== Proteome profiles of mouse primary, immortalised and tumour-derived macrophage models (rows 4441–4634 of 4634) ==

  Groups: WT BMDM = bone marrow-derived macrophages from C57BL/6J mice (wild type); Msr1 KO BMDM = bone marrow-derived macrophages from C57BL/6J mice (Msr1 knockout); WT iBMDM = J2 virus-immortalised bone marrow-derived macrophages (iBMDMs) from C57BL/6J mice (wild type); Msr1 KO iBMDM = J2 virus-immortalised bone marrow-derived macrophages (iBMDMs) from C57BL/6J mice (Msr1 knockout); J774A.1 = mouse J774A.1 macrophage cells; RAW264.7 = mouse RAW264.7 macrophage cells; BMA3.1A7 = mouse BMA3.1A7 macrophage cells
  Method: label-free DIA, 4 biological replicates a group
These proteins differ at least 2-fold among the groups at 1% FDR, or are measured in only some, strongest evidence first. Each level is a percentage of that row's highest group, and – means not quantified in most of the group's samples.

gene_name,accession,WT BMDM,Msr1 KO BMDM,WT iBMDM,Msr1 KO iBMDM,J774A.1,RAW264.7,BMA3.1A7
Stx6,Q9JKK1,96,91,43,66,51,48,100
Tubb4b/Tubb5/Tubb2a/…,P68372,78,82,45,48,66,65,100
Kdm1a,Q6ZQ88,47,54,66,64,78,68,100
Golm1,Q91XA2,40,55,58,52,54,89,100
Hcfc2,Q9D968,–,–,–,39,79,100,–
Mepce,Q8K3A9,49,58,87,93,79,100,99
Bag5,Q8CI32,54,63,60,66,40,48,100
Irf2bp1,Q8R3Y8,54,54,61,43,67,57,100
Fem1aa,Q9Z2G1,–,–,37,43,92,100,–
Ankrd49,Q8VE42,45,55,100,63,53,96,64
Poglut1,Q8BYB9,98,98,89,100,75,95,49
Ciao1,Q99KN2,55,39,92,100,74,81,65
Cfl2,P45591,–,–,37,80,–,100,–
Lrrc8d,Q8BGR2,–,–,37,55,49,100,–
Eif4h,Q9WUK2,50,55,100,82,56,91,78
Haus1,Q8BHX1,58,66,100,86,37,46,87
Znf281,Q99LI5,–,–,64,68,53,49,100
Shq1,Q7TMX5,79,64,76,83,52,47,100
Relch,Q148V7,46,56,72,100,47,89,72
Polr1h,Q791N7,–,–,100,93,65,50,49
Sash3,Q8K352,100,96,56,52,–,–,71
Cept1,Q8BGS7,63,71,59,48,54,100,45
Htt,P42859,83,100,58,54,49,83,50
Dtnbp1,Q91WZ8,89,100,45,41,–,40,–
Thg1l,Q9CY52,–,–,78,92,43,100,–
Gng2,P63213,70,100,–,–,–,–,26
Usb1,Q91W78,–,–,78,42,63,–,100
Traf6,P70196,–,–,100,59,–,40,–
Rab35,Q6PHN9,81,74,76,100,100,60,45
Dcun1d5,Q9CXV9,–,–,58,100,43,53,87
Cdk5rap1,Q8BTW8,–,–,54,88,84,100,45
Taf1,Q80UV9,–,–,50,64,82,100,43
Notch2,O35516,54,85,46,42,48,100,58
Tmem165,P52875,72,85,78,100,96,78,47
Traf2,P39429,–,–,100,64,37,94,67
Pdha1,P35486,62,66,73,100,58,82,46
Paip1,Q8VE62,100,57,81,92,65,91,37
Qrich1,Q3UA37,45,63,87,100,71,71,87
Kif18b,Q6PFD6,–,–,–,41,100,–,–
Usp16,Q99LG0,78,65,78,100,48,97,62
Kif21b,Q9QXL1,–,–,42,100,92,96,43
Ube2v2,Q9D2M8,74,86,87,100,47,94,95
Clec7a,Q6QLQ4,35,–,79,100,–,–,–
Cep78,Q6IRU7,–,–,39,88,50,100,57
Dhdds,Q99KU1,–,–,–,100,–,39,–
Telo2,Q9DC40,–,–,100,67,47,47,78
Kdm5a,Q3UXZ9,–,–,54,40,100,73,–
Atp9b,P98195,55,97,49,70,63,100,43
Pnpla2,Q8BJ56,–,78,100,60,–,37,52
Pltp,P55065,100,30,–,–,–,44,–
Cdk13,Q69ZA1,–,–,54,54,40,52,100
Hus1,Q8BQY8,–,–,88,100,38,–,–
Elp5,Q99L85,49,–,100,47,–,91,85
Ube3c,Q80U95,–,41,57,84,55,64,100
Eif1,P48024,63,63,71,60,54,41,100
Haus8,Q99L00,–,–,98,100,39,62,74
Zhx3,Q8C0Q2,–,–,67,39,96,100,–
Lcmt2,Q8BYR1,–,–,50,46,87,100,–
Ppp1ca/Ppp1cb/Ppp1cc,P62137,46,47,76,91,100,67,48
Uri1,Q3TLD5,–,–,100,62,47,85,76
Hltf,Q6PCN7,68,60,100,52,89,79,47
Wbp4,Q61048,–,–,62,71,50,45,100
Pgghg,Q8BP56,–,42,–,–,–,100,–
Psrc1,Q9D0P7,–,–,54,100,44,42,58
Ncoa2,Q61026,–,–,73,38,47,–,100
Armc8,Q9DBR3,100,74,59,49,80,60,97
Tmlhe,Q91ZE0,43,53,91,100,–,56,–
Arl6ip4,Q9JM93,38,45,86,69,100,66,84
Lancl1,O89112,80,75,81,79,46,73,100
Ppp4r3b,Q922R5,55,50,64,41,47,50,100
Ap4b1,Q9WV76,100,–,87,43,–,–,45
Fcf1,Q9CTH6,–,–,61,100,71,53,46
Mbd1,Q9Z2E2,40,40,92,100,93,81,72
Gins3,Q9CY94,55,74,74,49,60,99,100
Rabl6,Q5U3K5,61,79,100,84,75,90,50
Ppil4,Q9CXG3,45,49,100,93,77,73,79
Tax1bp3,Q9DBG9,93,100,–,41,–,–,98
Map4k5,Q8BPM2,75,53,39,95,65,100,67
Ints2,Q80UK8,–,48,75,78,100,73,59
Gemin8,Q8BHE1,–,–,100,64,–,45,72
Ankrd17,Q99NH0,49,53,82,100,64,84,95
Ccdc25,Q78PG9,99,100,97,98,48,95,95
Asb6,Q91ZU1,–,–,42,41,50,45,100
Tp53rkb,Q99PW4,47,44,97,68,64,100,85
Etv6,P97360,59,61,52,47,100,55,76
Smg9,Q9DB90,64,62,60,60,44,55,100
Cpsf4,Q8BQZ5,–,55,70,57,65,42,100
Ank2,Q8C8R3,–,–,59,40,–,–,100
Trim24,Q64127,–,–,100,40,41,68,–
Mtrr,Q8C1A3,–,–,100,74,–,40,–
Cyld,Q80TQ2,–,100,52,42,40,67,40
Mtnd5,P03921,59,–,100,56,67,43,–
Ercc4,Q9QZD4,–,–,59,100,43,50,42
Cebpe,Q6PZD9,–,–,–,–,100,–,46
Xylt2,Q9EPL0,90,100,–,–,45,–,–
Znf219,Q6IQX8,–,–,71,100,91,72,44
Atp2b4,Q6Q477,100,39,–,–,–,95,–
Setd2,E9Q5F9,47,63,65,67,100,67,86
Znfx1,Q8R151,98,98,92,45,100,85,64
Mcm3ap,Q9WUU9,–,48,92,100,78,68,58
Trappc4,Q9ES56,97,100,50,49,59,52,55
Thumpd2,Q9CZB3,–,–,100,73,–,43,–
Arih2,Q9Z1K6,55,79,100,86,42,99,42
Elavl4,Q61701,–,–,–,–,41,–,100
Dmac2,Q9D7K5,–,–,100,99,53,80,41
Jpt2,Q6PGH2,71,77,55,49,89,55,100
Marchf5,Q3KNM2,67,47,74,89,100,55,60
Mnt,O08789,43,–,100,61,–,–,61
Dctd,Q8K2D6,–,–,98,47,–,100,–
Ppp1r14b,Q62084,53,48,72,49,41,83,100
Brpf3,B2KF05,–,–,–,–,100,–,42
Pik3cg,Q9JHG7,100,89,48,65,59,94,86
Tmem33,Q9CR67,90,74,55,100,73,41,77
Dcp1b,Q3U564,–,–,45,–,–,66,100
Ppp2r5a,Q6PD03,100,99,84,95,80,76,49
Tmtc3,Q8BRH0,100,94,48,50,100,82,65
Coq7,P97478,100,70,48,56,67,47,99
Trip13,Q3UA06,–,–,89,100,48,63,50
Slc19a1,P41438,–,–,49,100,–,–,–
Zfp36l2,P23949,76,84,49,52,83,66,100
Smndc1,Q8BGT7,50,59,60,59,72,82,100
Rc3h1,Q4VGL6,43,74,77,57,81,100,80
Anapc5,Q8BTZ4,–,–,57,100,47,55,62
Keap1,Q9Z2X8,47,65,90,100,67,88,55
Spats2,Q8K1N4,–,–,56,56,53,54,100
Snx24,Q9CRB0,–,–,68,43,–,100,–
Slc7a6os,Q7TPE5,56,66,66,100,45,58,54
Eps8,Q08509,–,–,–,–,62,81,100
Nudcd3,Q8R1N4,43,64,49,55,100,75,70
Tmed3,Q78IS1,100,–,–,50,82,–,–
Nudt16l1,Q8VHN8,89,48,100,80,91,56,83
Apool,Q78IK4,100,89,64,62,85,69,48
Abcb10,Q9JI39,92,100,77,97,44,–,84
Atf7ip,Q7TT18,–,–,72,49,84,50,100
Ttf2,Q5NC05,49,58,89,73,84,72,100
Ppfia3/Ppfia2,P60469,–,62,100,97,46,51,–
Haus4,Q8BFT2,–,–,63,100,73,44,74
Pfdn5,Q9WU28,56,62,31,–,–,–,100
Nlrp1b,Q2LKW6,–,–,–,–,47,100,–
Lonp2,Q9DBN5,74,–,53,100,81,50,66
Rreb1,Q3UH06,100,97,45,53,68,69,72
Fam3a,Q9D8T0,59,84,47,44,100,47,–
Cyhr1,Q9QXA1,–,–,58,44,100,63,–
Cdkn1a,P39689,–,100,–,34,40,43,30
Cnot9,Q9JKY0,69,49,65,62,53,61,100
Evi5,P97366,–,–,45,–,–,100,–
Nfyb,P63139,70,51,54,46,65,47,100
Polr3g,Q6NXY9,–,–,46,–,–,–,100
Tcf20,Q9EPQ8,–,–,46,60,100,79,89
Prxl2b,Q9DB60,95,100,–,–,47,–,–
Lyplal1,Q3UFF7,–,–,100,–,48,–,–
Ska3,Q8C263,–,–,47,64,50,–,100
Nek4,Q9Z1J2,–,–,89,47,–,100,71
Lrsam1,Q80ZI6,100,91,58,48,–,53,–
Nmnat1,Q9EPA7,74,100,–,–,46,–,99
Mfsd10,Q9D2V8,52,66,87,73,100,91,50
Gpkow,Q56A08,65,63,95,73,50,100,49
Tubgcp3,P58854,50,61,92,92,74,100,99
Syf2,Q9D198,56,49,69,86,100,73,83
Tlk2,O55047,–,–,48,56,48,78,100
Phf2,Q9WTU0,87,99,–,50,100,77,51
Washc4,Q3UMB9,87,98,100,93,72,76,48
Pdcd2,P46718,–,–,66,100,58,67,54
Ubn2,Q80WC1,–,–,76,49,60,90,100
Junb,P09450,67,50,48,60,65,90,100
Ak4,Q9WUR9,–,–,62,92,–,100,66
Aldh1l1,Q8R0Y6,100,74,–,–,56,–,–
Ca13,Q9D6N1,68,100,–,39,80,74,–
Pirb,P97484,100,80,–,–,–,–,–
Papss2,O88428,62,100,–,–,–,–,–
Tmem70,Q921N7,–,–,100,85,63,–,–
Ube2l6,Q9QZU9,100,68,65,–,–,–,–
Hpse,Q6YGZ1,100,80,–,–,–,–,–
Tmem104,Q3TB48,100,56,–,36,–,–,–
H2-D1,P01900,–,–,–,–,100,68,–
Ube2a,Q9Z255,–,–,62,83,57,100,–
Csf1,P07141,75,100,–,–,–,–,–
Ilvbl,Q8BU33,83,75,72,100,58,87,–
Ctsk,P55097,–,–,79,100,–,–,–
S100a9,P31725,100,77,–,–,–,–,–
Pcp4l1,Q6W8Q3,100,85,–,–,–,–,–
H2-DMa,P28078,83,100,–,–,–,–,–
Gsta3,P30115,84,100,–,–,–,–,–
Pygl,Q9ET01,98,100,–,–,–,–,–
Mpo,P11247,100,87,–,–,–,–,–
Chil3,O35744,91,100,–,–,–,–,–
Mcoln3,Q8R4F0,–,–,92,100,–,–,–
Pir,Q9D711,97,100,–,–,–,–,–
Lyz1,P17897,–,–,–,–,–,100,–
Spry4,Q9WTP2,–,–,–,–,–,–,100
Cers4,Q9D6J1,–,–,–,–,100,–,–
P4ha2,Q60716,–,–,–,–,100,–,–
Qprt,Q91X91,–,–,–,–,100,–,–
Ndrg2,Q9QYG0,–,–,–,–,–,100,–